Title: Proteome of MP41 and OMM2.5 human uveal melanoma cells with and without inducible CDS2 knockout (rows 1–124 of 2996)

Two uveal melanoma cell lines, MP41 and OMM2.5, were engineered to express Cas9 and a guide RNA against CDS2 that is switched on by doxycycline. Cells were then treated with doxycycline or with DMSO vehicle for seven days, and whole-cell proteins were compared. CDS2 and its paralogue CDS1 make CDP-diacylglycerol from phosphatidic acid, the first committed step toward phosphatidylinositol and the phosphoinositides. Uveal melanoma lines with low CDS1 depend on CDS2, so losing it disrupts phosphoinositide synthesis and cell survival.

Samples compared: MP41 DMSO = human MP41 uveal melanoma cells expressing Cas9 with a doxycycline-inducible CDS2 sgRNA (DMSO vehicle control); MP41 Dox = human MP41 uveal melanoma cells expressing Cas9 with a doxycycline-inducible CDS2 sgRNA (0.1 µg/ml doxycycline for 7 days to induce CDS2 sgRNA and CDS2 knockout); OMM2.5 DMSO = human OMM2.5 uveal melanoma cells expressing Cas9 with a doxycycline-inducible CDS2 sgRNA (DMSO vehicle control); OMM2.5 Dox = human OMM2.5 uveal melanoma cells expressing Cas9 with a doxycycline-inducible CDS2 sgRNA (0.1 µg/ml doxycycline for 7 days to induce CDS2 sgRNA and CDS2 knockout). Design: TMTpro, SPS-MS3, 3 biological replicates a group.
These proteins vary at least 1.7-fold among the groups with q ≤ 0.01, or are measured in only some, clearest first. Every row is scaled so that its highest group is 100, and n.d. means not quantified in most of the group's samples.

* ATP-dependent RNA helicase DDX3Y (DDX3Y)	MP41 DMSO = 100, MP41 Dox = 99, OMM2.5 DMSO = <1, OMM2.5 Dox = <1
* Retinaldehyde-binding protein 1 (RLBP1)	MP41 DMSO = <1, MP41 Dox = <1, OMM2.5 DMSO = 100, OMM2.5 Dox = 56
* Glycogen phosphorylase, liver form (PYGL)	MP41 DMSO = 89, MP41 Dox = 100, OMM2.5 DMSO = <1, OMM2.5 Dox = <1
* PDZ domain-containing protein GIPC3 (GIPC3)	MP41 DMSO = <1, MP41 Dox = <1, OMM2.5 DMSO = 100, OMM2.5 Dox = 97
* Secernin-1 (SCRN1)	MP41 DMSO = 100, MP41 Dox = 92, OMM2.5 DMSO = <1, OMM2.5 Dox = <1
* P protein (OCA2)	MP41 DMSO = 98, MP41 Dox = 100, OMM2.5 DMSO = <1, OMM2.5 Dox = <1
* Endogenous retrovirus group K member 19 Env polyprotein (ERVK-19)	MP41 DMSO = 46, MP41 Dox = 100, OMM2.5 DMSO = <1, OMM2.5 Dox = <1
* Phosphoserine aminotransferase (PSAT1)	MP41 DMSO = <1, MP41 Dox = <1, OMM2.5 DMSO = 57, OMM2.5 Dox = 100
* Neuronal membrane glycoprotein M6-a (GPM6A)	MP41 DMSO = 96, MP41 Dox = 100, OMM2.5 DMSO = <1, OMM2.5 Dox = <1
* GMP reductase 1 (GMPR)	MP41 DMSO = <1, MP41 Dox = <1, OMM2.5 DMSO = 90, OMM2.5 Dox = 100
* Histone H1.5 (H1-5)	MP41 DMSO = 100, MP41 Dox = 99, OMM2.5 DMSO = 1, OMM2.5 Dox = <1
* Low-density lipoprotein receptor (LDLR)	MP41 DMSO = <1, MP41 Dox = <1, OMM2.5 DMSO = 18, OMM2.5 Dox = 100
* Cytoglobin (CYGB)	MP41 DMSO = <1, MP41 Dox = <1, OMM2.5 DMSO = 74, OMM2.5 Dox = 100
* cGMP-inhibited 3',5'-cyclic phosphodiesterase 3A (PDE3A)	MP41 DMSO = 100, MP41 Dox = 86, OMM2.5 DMSO = <1, OMM2.5 Dox = <1
* MAP7 domain-containing protein 2 (MAP7D2)	MP41 DMSO = 95, MP41 Dox = 100, OMM2.5 DMSO = 1, OMM2.5 Dox = 1
* Protein HTATIP2 (HTATIP2)	MP41 DMSO = 92, MP41 Dox = 100, OMM2.5 DMSO = 1, OMM2.5 Dox = 1
* Small ribosomal subunit protein eS4, Y isoform 1 (RPS4Y1)	MP41 DMSO = 99, MP41 Dox = 100, OMM2.5 DMSO = <1, OMM2.5 Dox = <1
* Peroxiredoxin-2 (PRDX2)	MP41 DMSO = 1, MP41 Dox = 2, OMM2.5 DMSO = 94, OMM2.5 Dox = 100
* Glutamate dehydrogenase 2, mitochondrial (GLUD2)	MP41 DMSO = 100, MP41 Dox = 98, OMM2.5 DMSO = <1, OMM2.5 Dox = 3
* Scinderin (SCIN)	MP41 DMSO = 87, MP41 Dox = 100, OMM2.5 DMSO = <1, OMM2.5 Dox = <1
* Gastrotropin (FABP6)	MP41 DMSO = <1, MP41 Dox = 1, OMM2.5 DMSO = 87, OMM2.5 Dox = 100
* Nitric oxide synthase-interacting protein (NOSIP)	MP41 DMSO = 100, MP41 Dox = 99, OMM2.5 DMSO = <1, OMM2.5 Dox = 2
* Sesquipedalian-2 (PHETA2)	MP41 DMSO = 3, MP41 Dox = 3, OMM2.5 DMSO = 100, OMM2.5 Dox = 80
* Microtubule-associated protein 1B (MAP1B)	MP41 DMSO = 1, MP41 Dox = 2, OMM2.5 DMSO = 46, OMM2.5 Dox = 100
* Insulin-like growth factor 2 mRNA-binding protein 1 (IGF2BP1)	MP41 DMSO = 1, MP41 Dox = 2, OMM2.5 DMSO = 100, OMM2.5 Dox = 85
* Aromatase (CYP19A1)	MP41 DMSO = 70, MP41 Dox = 100, OMM2.5 DMSO = 1, OMM2.5 Dox = 1
* Creatine kinase U-type, mitochondrial (CKMT1A)	MP41 DMSO = 1, MP41 Dox = 2, OMM2.5 DMSO = 62, OMM2.5 Dox = 100
* Ribonuclease P protein subunit p25 (RPP25)	MP41 DMSO = 100, MP41 Dox = 100, OMM2.5 DMSO = <1, OMM2.5 Dox = 1
* Rho GDP-dissociation inhibitor 2 (ARHGDIB)	MP41 DMSO = <1, MP41 Dox = <1, OMM2.5 DMSO = 100, OMM2.5 Dox = 80
* Pleckstrin homology domain-containing family A member 2 (PLEKHA2)	MP41 DMSO = 100, MP41 Dox = 92, OMM2.5 DMSO = 1, OMM2.5 Dox = 1
* [F-actin]-monooxygenase MICAL1 (MICAL1)	MP41 DMSO = <1, MP41 Dox = 1, OMM2.5 DMSO = 85, OMM2.5 Dox = 100
* Dihydropyrimidinase-related protein 5 (DPYSL5)	MP41 DMSO = 2, MP41 Dox = 3, OMM2.5 DMSO = 100, OMM2.5 Dox = 66
* Bifunctional UDP-N-acetylglucosamine 2-epimerase/N-acetylmannosamine kinase (GNE)	MP41 DMSO = <1, MP41 Dox = <1, OMM2.5 DMSO = 80, OMM2.5 Dox = 100
* Ras and Rab interactor 1 (RIN1)	MP41 DMSO = 1, MP41 Dox = 2, OMM2.5 DMSO = 98, OMM2.5 Dox = 100
* NADH-cytochrome b5 reductase 2 (CYB5R2)	MP41 DMSO = 100, MP41 Dox = 76, OMM2.5 DMSO = 1, OMM2.5 Dox = 1
* Histone H1.3 (H1-3)	MP41 DMSO = <1, MP41 Dox = 2, OMM2.5 DMSO = 87, OMM2.5 Dox = 100
* Podocalyxin (PODXL)	MP41 DMSO = <1, MP41 Dox = <1, OMM2.5 DMSO = 100, OMM2.5 Dox = 98
* Myeloid differentiation primary response protein MyD88 (MYD88)	MP41 DMSO = <1, MP41 Dox = 1, OMM2.5 DMSO = 90, OMM2.5 Dox = 100
* Monocarboxylate transporter 4 (SLC16A3)	MP41 DMSO = 1, MP41 Dox = 4, OMM2.5 DMSO = 100, OMM2.5 Dox = 33
* Protein-glutamine gamma-glutamyltransferase 2 (TGM2)	MP41 DMSO = <1, MP41 Dox = 1, OMM2.5 DMSO = 100, OMM2.5 Dox = 95
* tRNA wybutosine-synthesizing protein 4 (LCMT2)	MP41 DMSO = 96, MP41 Dox = 100, OMM2.5 DMSO = 1, OMM2.5 Dox = <1
* Succinate-semialdehyde dehydrogenase, mitochondrial (ALDH5A1)	MP41 DMSO = 1, MP41 Dox = 2, OMM2.5 DMSO = 74, OMM2.5 Dox = 100
* Protein Niban 1 (NIBAN1)	MP41 DMSO = 2, MP41 Dox = 2, OMM2.5 DMSO = 60, OMM2.5 Dox = 100
* Ephrin type-B receptor 4 (EPHB4)	MP41 DMSO = 1, MP41 Dox = 1, OMM2.5 DMSO = 100, OMM2.5 Dox = 76
* Paralemmin-1 (PALM)	MP41 DMSO = 2, MP41 Dox = 2, OMM2.5 DMSO = 100, OMM2.5 Dox = 76
* ATP-dependent RNA helicase DDX25 (DDX25)	MP41 DMSO = <1, MP41 Dox = 1, OMM2.5 DMSO = 100, OMM2.5 Dox = 69
* Alpha-internexin (INA)	MP41 DMSO = 98, MP41 Dox = 100, OMM2.5 DMSO = 1, OMM2.5 Dox = 1
* Phospholipase A1 member A (PLA1A)	MP41 DMSO = <1, MP41 Dox = 3, OMM2.5 DMSO = 100, OMM2.5 Dox = 42
* Galectin-3-binding protein (LGALS3BP)	MP41 DMSO = <1, MP41 Dox = 1, OMM2.5 DMSO = 65, OMM2.5 Dox = 100
* Cysteine and glycine-rich protein 1 (CSRP1)	MP41 DMSO = 3, MP41 Dox = 2, OMM2.5 DMSO = 77, OMM2.5 Dox = 100
* Protein S100-A10 (S100A10)	MP41 DMSO = 92, MP41 Dox = 100, OMM2.5 DMSO = 1, OMM2.5 Dox = 1
* 26S proteasome non-ATPase regulatory subunit 5 (PSMD5)	MP41 DMSO = <1, MP41 Dox = 2, OMM2.5 DMSO = 88, OMM2.5 Dox = 100
* Integrin beta-3 (ITGB3)	MP41 DMSO = 3, MP41 Dox = 5, OMM2.5 DMSO = 100, OMM2.5 Dox = 63
* IgG receptor FcRn large subunit p51 (FCGRT)	MP41 DMSO = <1, MP41 Dox = <1, OMM2.5 DMSO = 100, OMM2.5 Dox = 97
* Aspartoacylase (ASPA)	MP41 DMSO = 78, MP41 Dox = 100, OMM2.5 DMSO = 2, OMM2.5 Dox = 2
* G antigen 13 (GAGE13)	MP41 DMSO = <1, MP41 Dox = 1, OMM2.5 DMSO = 65, OMM2.5 Dox = 100
* NADP-dependent malic enzyme (ME1)	MP41 DMSO = 3, MP41 Dox = 3, OMM2.5 DMSO = 67, OMM2.5 Dox = 100
* Prostaglandin reductase 1 (PTGR1)	MP41 DMSO = 2, MP41 Dox = 2, OMM2.5 DMSO = 91, OMM2.5 Dox = 100
* Neprilysin (MME)	MP41 DMSO = 100, MP41 Dox = 97, OMM2.5 DMSO = 2, OMM2.5 Dox = 3
* Receptor tyrosine-protein kinase erbB-2 (ERBB2)	MP41 DMSO = 1, MP41 Dox = 1, OMM2.5 DMSO = 98, OMM2.5 Dox = 100
* Integrin alpha-5 (ITGA5)	MP41 DMSO = 2, MP41 Dox = 2, OMM2.5 DMSO = 72, OMM2.5 Dox = 100
* Islet cell autoantigen 1 (ICA1)	MP41 DMSO = 2, MP41 Dox = 2, OMM2.5 DMSO = 89, OMM2.5 Dox = 100
* Galectin-3 (LGALS3)	MP41 DMSO = 2, MP41 Dox = 2, OMM2.5 DMSO = 78, OMM2.5 Dox = 100
* Arsenite methyltransferase (AS3MT)	MP41 DMSO = 2, MP41 Dox = 4, OMM2.5 DMSO = 100, OMM2.5 Dox = 56
* CTP synthase 2 (CTPS2)	MP41 DMSO = <1, MP41 Dox = 1, OMM2.5 DMSO = 87, OMM2.5 Dox = 100
* Glutathione S-transferase Mu 2 (GSTM2)	MP41 DMSO = 1, MP41 Dox = 1, OMM2.5 DMSO = 100, OMM2.5 Dox = 98
* Histone H1.0 (H1-0)	MP41 DMSO = 2, MP41 Dox = 3, OMM2.5 DMSO = 87, OMM2.5 Dox = 100
* Rho GTPase-activating protein 27 (ARHGAP27)	MP41 DMSO = <1, MP41 Dox = 1, OMM2.5 DMSO = 100, OMM2.5 Dox = 98
* Gasdermin-D (GSDMD)	MP41 DMSO = 2, MP41 Dox = 3, OMM2.5 DMSO = 100, OMM2.5 Dox = 94
* Actin filament-associated protein 1-like 2 (AFAP1L2)	MP41 DMSO = <1, MP41 Dox = <1, OMM2.5 DMSO = 100, OMM2.5 Dox = 97
* Leucine-rich repeat-containing protein 58 (LRRC58)	MP41 DMSO = 100, MP41 Dox = 23, OMM2.5 DMSO = 1, OMM2.5 Dox = <1
* Integral membrane protein 2A (ITM2A)	MP41 DMSO = 91, MP41 Dox = 100, OMM2.5 DMSO = 2, OMM2.5 Dox = 2
* Seizure 6-like protein 2 (SEZ6L2)	MP41 DMSO = 2, MP41 Dox = 3, OMM2.5 DMSO = 87, OMM2.5 Dox = 100
* Ubiquinol-cytochrome c reductase complex assembly factor 1 (UQCC1)	MP41 DMSO = 2, MP41 Dox = 5, OMM2.5 DMSO = 87, OMM2.5 Dox = 100
* Peptidyl-prolyl cis-trans isomerase FKBP10 (FKBP10)	MP41 DMSO = 2, MP41 Dox = 3, OMM2.5 DMSO = 73, OMM2.5 Dox = 100
* Protein MTSS 1 (MTSS1)	MP41 DMSO = 3, MP41 Dox = 6, OMM2.5 DMSO = 100, OMM2.5 Dox = 68
* Rho GTPase-activating protein 45 (ARHGAP45)	MP41 DMSO = 100, MP41 Dox = 94, OMM2.5 DMSO = 3, OMM2.5 Dox = 3
* Nicotinate-nucleotide pyrophosphorylase [carboxylating] (QPRT)	MP41 DMSO = 3, MP41 Dox = 3, OMM2.5 DMSO = 59, OMM2.5 Dox = 100
* Ribosomal protein eL22-like (RPL22L1)	MP41 DMSO = <1, MP41 Dox = 1, OMM2.5 DMSO = 75, OMM2.5 Dox = 100
* Coiled-coil domain-containing protein 8 (CCDC8)	MP41 DMSO = 2, MP41 Dox = 3, OMM2.5 DMSO = 100, OMM2.5 Dox = 83
* Eukaryotic translation initiation factor 5A-2 (EIF5A2)	MP41 DMSO = 84, MP41 Dox = 100, OMM2.5 DMSO = 3, OMM2.5 Dox = 1
* Growth arrest-specific protein 2 (GAS2)	MP41 DMSO = 86, MP41 Dox = 100, OMM2.5 DMSO = 4, OMM2.5 Dox = 4
* Leucine zipper transcription factor-like protein 1 (LZTFL1)	MP41 DMSO = 92, MP41 Dox = 100, OMM2.5 DMSO = 4, OMM2.5 Dox = 7
* Signal transducer and activator of transcription 5A (STAT5A)	MP41 DMSO = 1, MP41 Dox = 4, OMM2.5 DMSO = 90, OMM2.5 Dox = 100
* Intercellular adhesion molecule 1 (ICAM1)	MP41 DMSO = 5, MP41 Dox = 6, OMM2.5 DMSO = 100, OMM2.5 Dox = 85
* Semaphorin-4C (SEMA4C)	MP41 DMSO = 4, MP41 Dox = 3, OMM2.5 DMSO = 62, OMM2.5 Dox = 100
* Filamin-C (FLNC)	MP41 DMSO = 3, MP41 Dox = 5, OMM2.5 DMSO = 100, OMM2.5 Dox = 95
* Filamin-A (FLNA)	MP41 DMSO = 100, MP41 Dox = 91, OMM2.5 DMSO = 4, OMM2.5 Dox = 6
* Protein kinase C beta type (PRKCB)	MP41 DMSO = 87, MP41 Dox = 100, OMM2.5 DMSO = 3, OMM2.5 Dox = 2
* Queuosine 5'-phosphate N-glycosylase/hydrolase (QNG1)	MP41 DMSO = 92, MP41 Dox = 100, OMM2.5 DMSO = 5, OMM2.5 Dox = 4
* DNA fragmentation factor subunit alpha (DFFA)	MP41 DMSO = 3, MP41 Dox = 3, OMM2.5 DMSO = 92, OMM2.5 Dox = 100
* Polypyrimidine tract-binding protein 2 (PTBP2)	MP41 DMSO = 96, MP41 Dox = 100, OMM2.5 DMSO = 6, OMM2.5 Dox = 2
* Probable ATP-dependent RNA helicase DDX43 (DDX43)	MP41 DMSO = 93, MP41 Dox = 100, OMM2.5 DMSO = 2, OMM2.5 Dox = <1
* DNA dC->dU-editing enzyme APOBEC-3F (APOBEC3F)	MP41 DMSO = 5, MP41 Dox = 3, OMM2.5 DMSO = 72, OMM2.5 Dox = 100
* Probable glucose sensor protein SLC5A4 (SLC5A4)	MP41 DMSO = 2, MP41 Dox = 1, OMM2.5 DMSO = 100, OMM2.5 Dox = 50
* NAD(P)H dehydrogenase [quinone] 1 (NQO1)	MP41 DMSO = 2, MP41 Dox = 3, OMM2.5 DMSO = 82, OMM2.5 Dox = 100
* Heat shock protein beta-8 (HSPB8)	MP41 DMSO = 85, MP41 Dox = 100, OMM2.5 DMSO = 3, OMM2.5 Dox = 5
* Pumilio homolog 1 (PUM1)	MP41 DMSO = 3, MP41 Dox = 5, OMM2.5 DMSO = 100, OMM2.5 Dox = 87
* Adenylate kinase 4, mitochondrial (AK4)	MP41 DMSO = 2, MP41 Dox = 5, OMM2.5 DMSO = 83, OMM2.5 Dox = 100
* Patatin-like phospholipase domain-containing protein 4 (PNPLA4)	MP41 DMSO = 6, MP41 Dox = 5, OMM2.5 DMSO = 74, OMM2.5 Dox = 100
* Differentially expressed in FDCP 6 homolog (DEF6)	MP41 DMSO = 3, MP41 Dox = 6, OMM2.5 DMSO = 100, OMM2.5 Dox = 82
* Protein S100-A16 (S100A16)	MP41 DMSO = 3, MP41 Dox = 3, OMM2.5 DMSO = 64, OMM2.5 Dox = 100
* 5-oxoprolinase (OPLAH)	MP41 DMSO = 3, MP41 Dox = 3, OMM2.5 DMSO = 64, OMM2.5 Dox = 100
* Oxysterol-binding protein-related protein 10 (OSBPL10)	MP41 DMSO = 2, MP41 Dox = 2, OMM2.5 DMSO = 90, OMM2.5 Dox = 100
* Myelin expression factor 2 (MYEF2)	MP41 DMSO = 96, MP41 Dox = 100, OMM2.5 DMSO = 5, OMM2.5 Dox = 5
* Follistatin-related protein 1 (FSTL1)	MP41 DMSO = 100, MP41 Dox = 99, OMM2.5 DMSO = 2, OMM2.5 Dox = 5
* Protein kinase C zeta type (PRKCZ)	MP41 DMSO = 97, MP41 Dox = 100, OMM2.5 DMSO = 5, OMM2.5 Dox = 5
* Purine nucleoside phosphorylase (PNP)	MP41 DMSO = 6, MP41 Dox = 6, OMM2.5 DMSO = 79, OMM2.5 Dox = 100
* Endogenous retrovirus group K member 6 Gag polyprotein (ERVK-6)	MP41 DMSO = 38, MP41 Dox = 100, OMM2.5 DMSO = 3, OMM2.5 Dox = <1
* Serine/threonine-protein kinase DCLK1 (DCLK1)	MP41 DMSO = 3, MP41 Dox = 4, OMM2.5 DMSO = 73, OMM2.5 Dox = 100
* Pseudouridine-5'-phosphatase (PUDP)	MP41 DMSO = 5, MP41 Dox = 5, OMM2.5 DMSO = 98, OMM2.5 Dox = 100
* Latexin (LXN)	MP41 DMSO = 6, MP41 Dox = 7, OMM2.5 DMSO = 100, OMM2.5 Dox = 85
* Mitochondrial 2-oxodicarboxylate carrier (SLC25A21)	MP41 DMSO = 2, MP41 Dox = 2, OMM2.5 DMSO = 78, OMM2.5 Dox = 100
* Zinc finger protein 513 (ZNF513)	MP41 DMSO = 2, MP41 Dox = 3, OMM2.5 DMSO = 92, OMM2.5 Dox = 100
* Glutathione hydrolase 1 proenzyme (GGT1)	MP41 DMSO = 4, MP41 Dox = 6, OMM2.5 DMSO = 66, OMM2.5 Dox = 100
* Proto-oncogene tyrosine-protein kinase Src (SRC)	MP41 DMSO = 3, MP41 Dox = 7, OMM2.5 DMSO = 100, OMM2.5 Dox = 85
* Spermatogenesis-associated protein 20 (SPATA20)	MP41 DMSO = 2, MP41 Dox = 2, OMM2.5 DMSO = 86, OMM2.5 Dox = 100
* Transmembrane ascorbate-dependent reductase CYB561 (CYB561)	MP41 DMSO = 2, MP41 Dox = 2, OMM2.5 DMSO = 96, OMM2.5 Dox = 100
* Transcription factor EB (TFEB)	MP41 DMSO = 91, MP41 Dox = 100, OMM2.5 DMSO = 4, OMM2.5 Dox = 3
* Protein mono-ADP-ribosyltransferase PARP10 (PARP10)	MP41 DMSO = 4, MP41 Dox = 5, OMM2.5 DMSO = 100, OMM2.5 Dox = 81
* Tumor protein p53-inducible protein 11 (TP53I11)	MP41 DMSO = 3, MP41 Dox = 2, OMM2.5 DMSO = 100, OMM2.5 Dox = 88
* Melanoma-associated antigen 3 (MAGEA3)	MP41 DMSO = 2, MP41 Dox = 2, OMM2.5 DMSO = 100, OMM2.5 Dox = 74
* Heparan-sulfate 6-O-sulfotransferase 2 (HS6ST2)	MP41 DMSO = 4, MP41 Dox = 7, OMM2.5 DMSO = 60, OMM2.5 Dox = 100
* Annexin A1 (ANXA1)	MP41 DMSO = 100, MP41 Dox = 95, OMM2.5 DMSO = 4, OMM2.5 Dox = 8

The largest differences separate the two cell lines rather than the treatments. The Y-linked DDX3Y and RPS4Y1, along with OCA2 and GPM6A, are high in MP41 and near zero in OMM2.5, while RLBP1, GIPC3 and PRDX2 run the other way. Within OMM2.5, the LDL receptor is highest after doxycycline, which fits an induced cholesterol-uptake and synthesis response to CDS2 loss.